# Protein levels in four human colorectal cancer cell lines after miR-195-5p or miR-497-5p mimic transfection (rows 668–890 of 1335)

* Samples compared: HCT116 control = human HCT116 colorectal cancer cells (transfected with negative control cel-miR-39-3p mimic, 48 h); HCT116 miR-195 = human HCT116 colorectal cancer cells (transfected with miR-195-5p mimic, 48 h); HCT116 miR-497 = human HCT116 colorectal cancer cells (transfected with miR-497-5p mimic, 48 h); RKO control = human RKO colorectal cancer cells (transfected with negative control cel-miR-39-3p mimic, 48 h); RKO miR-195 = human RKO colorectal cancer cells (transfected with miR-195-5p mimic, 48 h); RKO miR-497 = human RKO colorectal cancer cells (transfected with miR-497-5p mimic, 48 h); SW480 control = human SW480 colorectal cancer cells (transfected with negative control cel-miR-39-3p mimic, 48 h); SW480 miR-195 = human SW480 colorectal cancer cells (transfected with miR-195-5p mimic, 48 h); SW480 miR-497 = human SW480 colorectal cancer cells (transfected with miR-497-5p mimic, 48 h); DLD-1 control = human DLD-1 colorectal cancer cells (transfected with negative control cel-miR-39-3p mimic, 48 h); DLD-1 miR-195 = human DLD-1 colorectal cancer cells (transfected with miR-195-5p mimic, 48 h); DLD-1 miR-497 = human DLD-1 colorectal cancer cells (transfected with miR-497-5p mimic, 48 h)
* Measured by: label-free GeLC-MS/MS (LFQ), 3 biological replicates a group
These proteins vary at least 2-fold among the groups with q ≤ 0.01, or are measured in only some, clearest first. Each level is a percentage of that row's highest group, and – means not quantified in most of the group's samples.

gene	protein	HCT116 control	HCT116 miR-195	HCT116 miR-497	RKO control	RKO miR-195	RKO miR-497	SW480 control	SW480 miR-195	SW480 miR-497	DLD-1 control	DLD-1 miR-195	DLD-1 miR-497
RTCB	RNA-splicing ligase RtcB homolog	50	49	49	78	80	79	66	72	71	100	98	94
HMBS	Porphobilinogen deaminase	90	100	94	43	42	35	93	92	87	100	97	95
CDC73	Parafibromin	74	78	100	71	94	87	48	63	65	39	38	33
TMCO1	Calcium load-activated calcium channel	39	38	39	55	53	53	61	61	64	100	81	80
ITPA	Inosine triphosphate pyrophosphatase	70	90	100	42	53	54	69	81	99	29	58	67
ANP32E	Acidic leucine-rich nuclear phosphoprotein 32 family member E	100	85	93	74	66	67	35	40	41	41	41	50
PHB1	Prohibitin 1	78	97	100	58	55	49	60	65	66	48	46	50
FKBP10	Peptidyl-prolyl cis-trans isomerase FKBP10	–	–	30	100	87	98	99	82	90	–	–	–
RIDA	2-iminobutanoate/2-iminopropanoate deaminase	49	69	61	94	64	100	24	–	26	30	–	33
KIF5B/KIF5C	Kinesin-1 heavy chain	96	73	68	100	80	74	67	54	49	94	81	75
HMGB1/HMGB1P1	High mobility group protein B1	63	61	63	51	48	46	100	98	95	71	64	64
LRPAP1	Alpha-2-macroglobulin receptor-associated protein	72	67	65	100	84	85	42	39	39	52	54	52
MYG1	MYG1 exonuclease	89	88	90	50	46	48	99	100	100	54	65	57
CUL2	Cullin-2	84	68	65	100	99	89	44	40	43	31	32	–
ADAR	Double-stranded RNA-specific adenosine deaminase	87	94	93	100	94	93	48	52	47	79	83	86
TXLNA	Alpha-taxilin	49	38	33	100	88	81	55	66	57	75	76	64
RAB11B/RAB11A	Ras-related protein Rab-11B	48	57	53	54	61	49	44	43	47	83	83	100
GNB2/GNB4	Guanine nucleotide-binding protein G(I)/G(S)/G(T) subunit beta-2	43	54	55	100	95	90	74	74	77	48	46	47
ABRACL	Costars family protein ABRACL	25	35	33	100	62	81	25	–	30	45	55	55
HYOU1/TEX15	Hypoxia up-regulated protein 1	58	62	66	49	55	59	89	100	100	69	77	75
LIG1	DNA ligase 1	61	39	40	73	60	59	56	49	51	100	90	95
UBE2C	Ubiquitin-conjugating enzyme E2 C	46	28	20	–	–	32	100	70	45	68	–	36
ASNS	Asparagine synthetase [glutamine-hydrolyzing]	43	48	56	65	73	69	78	93	100	66	57	45
USP10	Ubiquitin carboxyl-terminal hydrolase 10	100	90	77	42	41	39	44	47	41	49	52	51
RAE1	mRNA export factor RAE1	76	73	69	51	41	49	100	96	93	89	90	89
AP3B1	AP-3 complex subunit beta-1	77	97	100	40	37	37	35	40	40	91	69	65
NUP98	Nuclear pore complex protein Nup98-Nup96	98	90	96	42	53	45	87	100	92	80	82	78
GAA	Lysosomal alpha-glucosidase	74	93	100	–	–	43	53	63	76	45	36	45
PTGES2	Prostaglandin E synthase 2	54	73	72	95	100	91	48	44	50	43	42	42
H1-10	Histone H1.10	68	91	93	94	90	100	61	57	60	42	31	27
EIF2B3	Translation initiation factor eIF2B subunit gamma	52	55	56	41	50	48	86	100	96	88	86	84
SLC25A5/SLC25A31	ADP/ATP translocase 2	53	67	65	49	52	41	94	84	100	73	69	75
EXOSC6	Exosome complex component MTR3	64	68	67	100	84	82	76	73	74	41	40	43
FDPS	Farnesyl pyrophosphate synthase	79	79	83	52	49	42	55	60	66	93	98	100
SPOUT1	28S rRNA (uridine-N(3))-methyltransferase	64	50	40	100	96	79	63	51	47	54	37	36
GNL1	Guanine nucleotide-binding protein-like 1	63	70	75	100	97	99	45	41	48	64	67	74
CLU	Clusterin	39	–	–	–	–	–	–	32	30	90	100	87
ATXN10	Ataxin-10	60	66	72	46	56	54	68	71	74	83	99	100
AMPD2	AMP deaminase 2	27	37	38	65	92	100	39	39	36	36	55	53
IGF2BP2	Insulin-like growth factor 2 mRNA-binding protein 2	69	88	100	59	75	92	71	78	83	42	52	55
SDHA	Succinate dehydrogenase [ubiquinone] flavoprotein subunit, mitochondrial	74	93	100	46	55	50	81	91	89	63	58	55
TXNDC5	Thioredoxin domain-containing protein 5	65	68	69	100	100	99	49	49	50	57	56	55
NTMT1	N-terminal Xaa-Pro-Lys N-methyltransferase 1	43	48	48	92	100	83	43	46	43	41	37	40
ZC3HAV1L	Zinc finger CCCH-type antiviral protein 1-like	30	69	80	57	96	100	81	100	91	42	53	74
ALDH1B1	Aldehyde dehydrogenase X, mitochondrial	56	64	64	76	81	82	47	50	56	98	98	100
RNASEH2A	Ribonuclease H2 subunit A	–	–	–	29	26	–	98	100	67	49	58	43
TM9SF3	Transmembrane 9 superfamily member 3	33	35	35	42	57	52	49	56	68	100	95	92
CANX	Calnexin	52	50	43	78	70	67	100	91	93	72	76	66
PLXNB2	Plexin-B2	29	32	–	–	–	–	53	55	51	77	99	100
PCLAF	PCNA-associated factor	36	–	–	38	31	30	45	33	33	100	43	45
ERLIN2	Erlin-2	58	63	64	57	53	62	37	33	35	100	86	76
BAIAP2L1	BAR/IMD domain-containing adapter protein 2-like 1	–	45	53	29	29	31	74	88	58	95	100	77
RAP1B/RAP1BL	Ras-related protein Rap-1b	50	53	51	87	91	100	43	47	49	46	51	56
TECR	Very-long-chain enoyl-CoA reductase	60	72	72	49	49	46	74	75	89	89	89	100
MAZ	Myc-associated zinc finger protein	83	60	62	52	48	35	42	39	35	100	77	59
HIP1R	Huntingtin-interacting protein 1-related protein	60	100	92	37	55	70	28	33	42	38	38	49
ACO2	Aconitate hydratase, mitochondrial	45	53	54	60	66	74	57	55	60	89	95	100
SARG	Specifically androgen-regulated gene protein	–	–	–	–	–	–	85	100	97	31	40	52
TGOLN2	Trans-Golgi network integral membrane protein 2	44	37	29	100	93	91	94	76	77	89	71	67
FKBP5	Peptidyl-prolyl cis-trans isomerase FKBP5	79	96	100	36	49	47	56	64	63	37	36	35
RAB6A/RAB6B/RAB6C	Ras-related protein Rab-6A	65	78	78	43	44	48	97	94	100	57	60	61
UROD	Uroporphyrinogen decarboxylase	44	49	56	92	99	100	66	74	77	56	63	66
ATP5PO	ATP synthase peripheral stalk subunit OSCP, mitochondrial	88	100	96	90	100	94	49	50	55	70	73	79
RMDN1	Regulator of microtubule dynamics protein 1	95	94	100	75	79	66	38	40	41	69	63	66
BZW2	eIF5-mimic protein 1	46	56	59	68	71	63	55	67	71	99	100	99
C9orf78	Splicing factor C9orf78	28	27	28	100	95	94	34	36	29	–	29	–
PFKL	ATP-dependent 6-phosphofructokinase, liver type	71	85	86	44	34	43	67	90	90	88	100	100
CCN1	CCN family member 1	24	–	37	41	94	100	–	–	–	–	–	–
SNAP23	Synaptosomal-associated protein 23	29	30	37	66	92	100	27	32	34	30	33	35
RTN4	Reticulon-4	67	57	53	75	68	63	49	45	43	100	80	72
RACGAP1	Rac GTPase-activating protein 1	92	40	37	71	43	53	100	69	67	54	37	39
ECHDC1	Ethylmalonyl-CoA decarboxylase	67	78	82	80	79	73	37	37	39	85	87	100
BZW1	eIF5-mimic protein 2	51	51	45	59	55	51	100	97	88	98	97	82
MAP2K3	Dual specificity mitogen-activated protein kinase kinase 3	42	26	–	100	63	66	32	31	28	26	25	–
RABL6	Rab-like protein 6	24	34	34	71	89	100	–	27	–	37	35	40
PUF60	Poly(U)-binding-splicing factor PUF60	100	87	95	75	78	67	50	48	47	63	60	59
CTSB	Cathepsin B	36	42	46	40	36	42	79	89	100	46	40	38
PYGB	Glycogen phosphorylase, brain form	67	82	86	77	88	96	84	98	100	47	53	57
CDK1	Cyclin-dependent kinase 1	100	76	70	74	57	48	62	51	47	61	41	48
PSIP1	PC4 and SFRS1-interacting protein	90	92	100	80	83	80	58	46	54	90	84	90
CAPN2	Calpain-2 catalytic subunit	68	69	70	93	100	100	75	89	89	48	53	57
PPHLN1	Periphilin-1	47	42	44	92	100	99	42	41	33	40	40	43
IFT25	Intraflagellar transport protein 25 homolog	–	–	–	–	–	–	–	–	25	63	85	100
FKBP3	Peptidyl-prolyl cis-trans isomerase FKBP3	47	55	62	60	66	67	94	99	100	85	86	90
VTA1	Vacuolar protein sorting-associated protein VTA1 homolog	100	87	91	67	56	59	53	41	–	88	71	74
HACD3	Very-long-chain (3R)-3-hydroxyacyl-CoA dehydratase 3	64	75	74	78	100	88	37	37	39	71	84	63
RALA	Ras-related protein Ral-A	50	58	58	53	52	43	96	98	100	74	68	77
PTRHD1	Putative peptidyl-tRNA hydrolase PTRHD1	30	29	26	–	–	–	100	90	91	34	32	34
PHB2	Prohibitin-2	79	96	100	62	58	56	65	62	65	53	48	50
TPMT	Thiopurine S-methyltransferase	36	44	–	50	56	55	40	44	52	77	86	100
ACBD3	Golgi resident protein GCP60	39	37	47	60	75	87	67	61	63	84	83	100
PDLIM1	PDZ and LIM domain protein 1	70	67	68	–	–	–	42	47	50	88	100	100
TSN	Translin	43	57	64	45	48	48	70	70	83	85	88	100
FKBP1A	Peptidyl-prolyl cis-trans isomerase FKBP1A	45	55	58	87	95	100	75	83	83	45	52	57
TPP1	Tripeptidyl-peptidase 1	–	49	–	24	42	38	61	74	100	50	53	56
LARP1/LARP1B	La-related protein 1	45	41	43	80	74	79	100	91	82	74	61	53
CCDC51	Mitochondrial potassium channel	77	88	100	37	41	47	73	81	88	90	94	86
MAP1LC3B/MAP1LC3B2	Microtubule-associated protein 1 light chain 3 beta	35	43	43	43	41	41	74	88	100	–	–	–
ATP6V1D	V-type proton ATPase subunit D	36	35	49	78	73	67	100	79	97	70	62	74
SLC27A4	Long-chain fatty acid transport protein 4	–	–	29	100	84	87	–	28	33	–	–	–
STRBP	Spermatid perinuclear RNA-binding protein	24	–	–	86	81	100	25	31	36	38	26	31
OSBPL3	Oxysterol-binding protein-related protein 3	33	26	35	–	20	–	83	96	100	34	–	26
ARAP1	Arf-GAP with Rho-GAP domain, ANK repeat and PH domain-containing protein 1	–	–	–	46	49	51	34	32	31	85	94	100
SORBS1	Sorbin and SH3 domain-containing protein 1	–	–	–	–	–	–	95	100	99	37	35	27
DYNC1LI2	Cytoplasmic dynein 1 light intermediate chain 2	42	45	44	60	53	58	69	71	68	100	89	93
PLS1	Plastin-1	63	62	51	36	39	45	68	74	62	80	91	100
EDF1	Endothelial differentiation-related factor 1	44	46	42	89	100	90	50	56	52	87	74	73
HSPA14	Heat shock 70 kDa protein 14	48	41	40	91	86	89	48	59	52	88	100	83
PGLS	6-phosphogluconolactonase	57	68	72	44	54	51	76	76	83	83	83	100
WDR12	Ribosome biogenesis protein WDR12	91	88	100	43	46	43	71	66	80	71	76	62
MACROH2A2	Core histone macro-H2A.2	63	100	87	59	63	62	30	30	40	37	35	34
UBAP2	Ubiquitin-associated protein 2	69	58	60	48	43	51	100	94	88	63	64	61
ETHE1	Persulfide dioxygenase ETHE1, mitochondrial	39	50	44	70	87	87	67	71	88	92	93	100
FAH	Fumarylacetoacetase	26	54	55	95	99	100	46	43	52	–	–	–
SDHB	Succinate dehydrogenase [ubiquinone] iron-sulfur subunit, mitochondrial	77	100	96	52	55	42	71	59	69	39	41	38
WLS	Protein wntless homolog	44	76	100	–	–	–	35	41	35	27	28	26
UBQLN1	Ubiquilin-1	100	90	83	89	75	85	43	52	46	71	71	69
PPIF	Peptidyl-prolyl cis-trans isomerase F, mitochondrial	55	39	38	75	66	66	100	81	84	88	82	75
CHCHD2/CHCHD2P9	Coiled-coil-helix-coiled-coil-helix domain-containing protein 2	53	48	50	49	60	53	98	100	84	45	40	38
H2AC6/H2AC25/H2AC4/…	Histone H2A type 1-C	56	50	40	100	82	81	55	45	52	42	38	45
PM20D2	Xaa-Arg dipeptidase	62	65	71	70	85	82	82	100	90	34	41	29
ATP5PD	ATP synthase peripheral stalk subunit d, mitochondrial	84	90	95	95	95	100	51	47	52	76	74	76
NUDT5	ADP-sugar pyrophosphatase	63	74	71	100	94	91	46	48	49	59	60	72
VCPIP1	Deubiquitinating protein VCPIP1	54	48	47	100	76	95	48	41	30	46	41	56
LYPLA1	Acyl-protein thioesterase 1	42	55	53	83	93	100	63	60	71	41	51	59
PDXDC1/PDXDC2P	Pyridoxal-dependent decarboxylase domain-containing protein 1	46	53	57	42	43	50	56	63	70	92	96	100
ILKAP	Integrin-linked kinase-associated serine/threonine phosphatase 2C	72	79	75	60	63	60	45	38	41	100	99	100
SPR	Sepiapterin reductase	50	55	44	94	96	91	50	43	58	82	94	100
PABPC4/PABPC4L	Polyadenylate-binding protein 4	73	47	45	100	84	76	90	83	72	73	60	59
UBE2L3	Ubiquitin-conjugating enzyme E2 L3	84	85	100	97	88	100	80	82	81	45	46	51
SEC23B	Protein transport protein Sec23B	61	60	63	76	86	85	51	53	46	100	97	99
ADI1	Acireductone dioxygenase	100	91	92	42	34	35	73	64	80	75	88	89
DHRS7	Dehydrogenase/reductase SDR family member 7	41	70	57	76	91	100	32	34	45	45	46	45
BAG2	BAG family molecular chaperone regulator 2	93	95	100	74	77	80	50	49	54	53	56	57
LBR	Delta(14)-sterol reductase LBR	59	75	76	41	55	51	78	89	100	53	66	67
PGM1	Phosphoglucomutase-1	59	65	72	41	56	52	49	59	68	82	91	100
NXN	Nucleoredoxin	36	28	42	–	–	–	81	76	100	45	45	45
MPST	3-mercaptopyruvate sulfurtransferase	65	78	83	87	98	100	45	45	51	77	78	84
AP3M1/AP3M2	AP-3 complex subunit mu-1	100	87	68	41	40	40	34	49	47	73	75	87
PEPD	Xaa-Pro dipeptidase	41	55	61	54	70	76	77	92	100	67	70	69
ARRB1	Beta-arrestin-1	26	–	37	30	34	38	54	73	76	63	75	100
AP3D1	AP-3 complex subunit delta-1	92	89	98	50	46	50	74	71	81	93	94	100
TALDO1	Transaldolase	48	57	57	95	91	94	86	90	93	92	100	99
CTBP2	C-terminal-binding protein 2	46	49	62	31	33	46	–	48	52	97	100	84
PBK	Lymphokine-activated killer T-cell-originated protein kinase	100	54	46	88	54	52	77	60	50	100	70	65
AP2A1	AP-2 complex subunit alpha-1	50	46	46	56	44	54	60	51	56	100	82	78
PRPSAP1	Phosphoribosyl pyrophosphate synthase-associated protein 1	100	48	47	41	39	38	44	40	46	30	–	–
PITRM1	Presequence protease, mitochondrial	59	87	100	72	94	87	31	32	37	47	59	57
MRE11	Double-strand break repair protein MRE11	41	–	34	39	35	43	100	81	91	59	49	60
ABCD3	ATP-binding cassette sub-family D member 3	83	77	86	43	49	38	43	59	38	99	100	99
PUS7	Pseudouridylate synthase 7 homolog	67	72	78	44	58	56	93	95	100	56	55	69
NLN	Neurolysin, mitochondrial	74	91	100	51	53	56	46	51	54	43	54	54
PPP5C	Serine/threonine-protein phosphatase 5	99	100	98	46	49	53	54	59	59	65	62	56
RMDN3	Regulator of microtubule dynamics protein 3	29	36	34	38	39	42	–	35	41	99	79	100
SET/SETSIP	Protein SET	49	55	53	100	94	95	57	55	55	66	65	71
UBE2V1	Ubiquitin-conjugating enzyme E2 variant 1	53	42	34	100	73	87	68	56	51	84	77	60
DHX29	ATP-dependent RNA helicase DHX29	85	88	88	69	76	100	45	42	39	73	82	72
TBCD	Tubulin-specific chaperone D	100	61	64	38	–	–	63	59	53	38	39	39
TUBB8	Tubulin beta-8 chain	82	68	65	89	72	71	58	46	49	100	93	76
AHCYL1/AHCYL2	S-adenosylhomocysteine hydrolase-like protein 1	52	49	48	67	77	75	69	69	67	100	89	98
CHD1	Chromodomain-helicase-DNA-binding protein 1	43	35	44	85	85	100	56	55	52	56	54	54
ATP5MG	ATP synthase F(0) complex subunit g, mitochondrial	74	71	74	82	74	100	45	40	39	58	62	62
PTTG1IP	Pituitary tumor-transforming gene 1 protein-interacting protein	–	–	–	33	–	27	83	100	95	–	–	36
TCEA1/TCEA2	Transcription elongation factor A protein 1	69	83	82	97	94	100	75	77	77	48	45	49
BCAP29	B-cell receptor-associated protein 29	27	34	27	58	80	85	100	92	93	–	–	39
ADSL	Adenylosuccinate lyase	86	97	100	49	58	57	70	75	77	64	65	62
TUFM	Elongation factor Tu, mitochondrial	60	70	77	80	91	100	48	51	54	67	70	74
SMARCD2/SMARCD3	SWI/SNF-related matrix-associated actin-dependent regulator of chromatin subfamily D member 2	98	100	100	37	38	48	49	53	48	44	57	–
TOR1AIP1	Torsin-1A-interacting protein 1	66	68	64	98	100	88	54	58	59	42	40	44
SBDS	Ribosome maturation protein SBDS	46	52	48	90	81	72	90	94	100	86	78	95
SEC62	Translocation protein SEC62	23	31	29	34	34	41	71	84	100	45	57	36
BCAP31	B-cell receptor-associated protein 31	49	56	55	100	92	89	86	84	86	88	89	85
COX5B	Cytochrome c oxidase subunit 5B, mitochondrial	83	100	90	90	89	92	84	83	88	54	48	51
TXLNG	Gamma-taxilin	56	53	51	97	100	83	83	83	73	43	49	48
QDPR	Dihydropteridine reductase	51	62	59	88	96	100	70	81	84	40	39	50
RECQL	ATP-dependent DNA helicase Q1	–	–	–	93	100	92	70	83	84	60	64	65
STK26	Serine/threonine-protein kinase 26	–	–	27	52	60	–	–	100	95	42	–	–
ADNP	Activity-dependent neuroprotector homeobox protein	82	95	100	77	79	85	89	87	85	51	46	39
NUP54	Nucleoporin p54	100	91	97	73	85	68	44	53	56	59	60	50
ATP5PB	ATP synthase peripheral stalk subunit b, mitochondrial	82	89	100	92	97	94	48	50	54	76	68	79
HAT1	Histone acetyltransferase type B catalytic subunit	92	85	86	90	85	86	94	100	99	54	49	50
ELP1	Elongator complex protein 1	77	100	96	66	58	67	38	39	40	46	51	48
SMU1	WD40 repeat-containing protein SMU1	91	95	100	59	75	61	49	53	61	66	69	61
KLC2	Kinesin light chain 2	85	63	58	100	78	73	58	43	43	78	65	66
RRP15	RRP15-like protein	100	94	95	45	48	48	67	60	62	65	64	56
MRPL12	Large ribosomal subunit protein bL12m	99	88	81	51	40	44	100	88	81	76	62	60
FAR1	Fatty acyl-CoA reductase 1	38	38	38	25	29	30	100	57	60	41	47	51
TPM3	Tropomyosin alpha-3 chain	89	54	50	100	65	66	70	60	50	90	70	58
LPCAT1	Lysophosphatidylcholine acyltransferase 1	56	56	63	94	97	100	40	44	51	62	79	74
TBCB	Tubulin-folding cofactor B	60	76	83	52	55	51	49	48	54	94	91	100
SMARCE1	SWI/SNF-related matrix-associated actin-dependent regulator of chromatin subfamily E member 1	88	85	100	51	46	41	64	65	59	62	56	49
COPS2	COP9 signalosome complex subunit 2	86	93	89	94	100	99	78	85	85	52	47	50
MAPK14	Mitogen-activated protein kinase 14	41	57	53	92	93	100	67	73	70	54	57	65
DCTD	Deoxycytidylate deaminase	37	34	37	51	100	97	36	37	39	36	39	43
MACF1	Microtubule-actin cross-linking factor 1, isoforms 1/2/3/4/5	46	42	38	86	90	100	87	74	77	58	55	49
BOP1	Ribosome biogenesis protein BOP1	93	100	98	49	55	52	77	75	66	54	66	59
UAP1L1	UDP-N-acetylhexosamine pyrophosphorylase-like protein 1	29	–	–	90	100	89	57	62	63	29	–	–
SRSF9	Serine/arginine-rich splicing factor 9	83	91	100	78	75	76	48	49	51	67	68	80
XPO6	Exportin-6	–	100	–	94	–	–	32	–	–	–	–	15
PYCR2	Pyrroline-5-carboxylate reductase 2	100	98	93	59	60	56	60	55	53	48	47	45
NCBP2	Nuclear cap-binding protein subunit 2	45	60	59	74	76	100	68	53	63	40	44	44
AKR1A1	Aldo-keto reductase family 1 member A1	75	86	94	100	91	99	49	57	58	87	87	84
ST14	Suppressor of tumorigenicity 14 protein	–	–	–	–	–	–	47	47	47	91	96	100
DENND4C	DENN domain-containing protein 4C	–	–	–	34	32	41	–	28	–	100	94	74
TRIP13	Pachytene checkpoint protein 2 homolog	96	98	100	55	42	47	61	90	80	65	76	60
PLCB3	1-phosphatidylinositol 4,5-bisphosphate phosphodiesterase beta-3	54	85	100	63	82	84	45	47	47	64	80	79
VRK1	Serine/threonine-protein kinase VRK1	96	100	97	64	73	58	70	71	70	54	48	45
TPD52L2	Tumor protein D54	49	58	54	86	93	100	64	65	64	57	60	62
RPS27L	Ribosomal protein eS27-like	39	40	42	65	77	100	44	45	45	40	40	41
YARS2	Tyrosine--tRNA ligase, mitochondrial	73	80	95	96	100	95	90	94	83	41	44	47
SMURF2	E3 ubiquitin-protein ligase SMURF2	32	28	26	100	47	52	–	–	–	–	–	–
TMED4	Transmembrane emp24 domain-containing protein 4	–	55	52	–	36	–	100	98	93	78	95	89
NCAPH	Condensin complex subunit 2	67	48	49	81	70	70	100	90	86	93	80	73
SPAG9/MAPK8IP3	C-Jun-amino-terminal kinase-interacting protein 4	75	71	80	43	59	61	100	82	90	98	94	100
AAAS	Aladin	100	74	79	51	43	45	63	60	66	71	69	53
TIPRL	TIP41-like protein	43	57	45	54	58	62	67	63	75	87	81	100
TOR1AIP2	Torsin-1A-interacting protein 2	45	43	49	58	66	69	54	54	63	82	94	100
TRAF2	TNF receptor-associated factor 2	38	45	34	83	89	100	56	50	44	38	37	38
TFAM	Transcription factor A, mitochondrial	47	51	57	57	59	56	93	95	100	53	52	54
SPATS2	Spermatogenesis-associated serine-rich protein 2	100	87	86	48	54	49	45	39	48	–	32	–
DNPH1	5-hydroxymethyl-dUMP N-hydrolase	49	61	66	49	63	61	40	39	44	74	91	100
VPS29	Vacuolar protein sorting-associated protein 29	64	75	74	50	51	47	68	63	79	95	98	100
GFM1	Elongation factor G, mitochondrial	61	46	50	83	65	79	100	90	91	75	66	56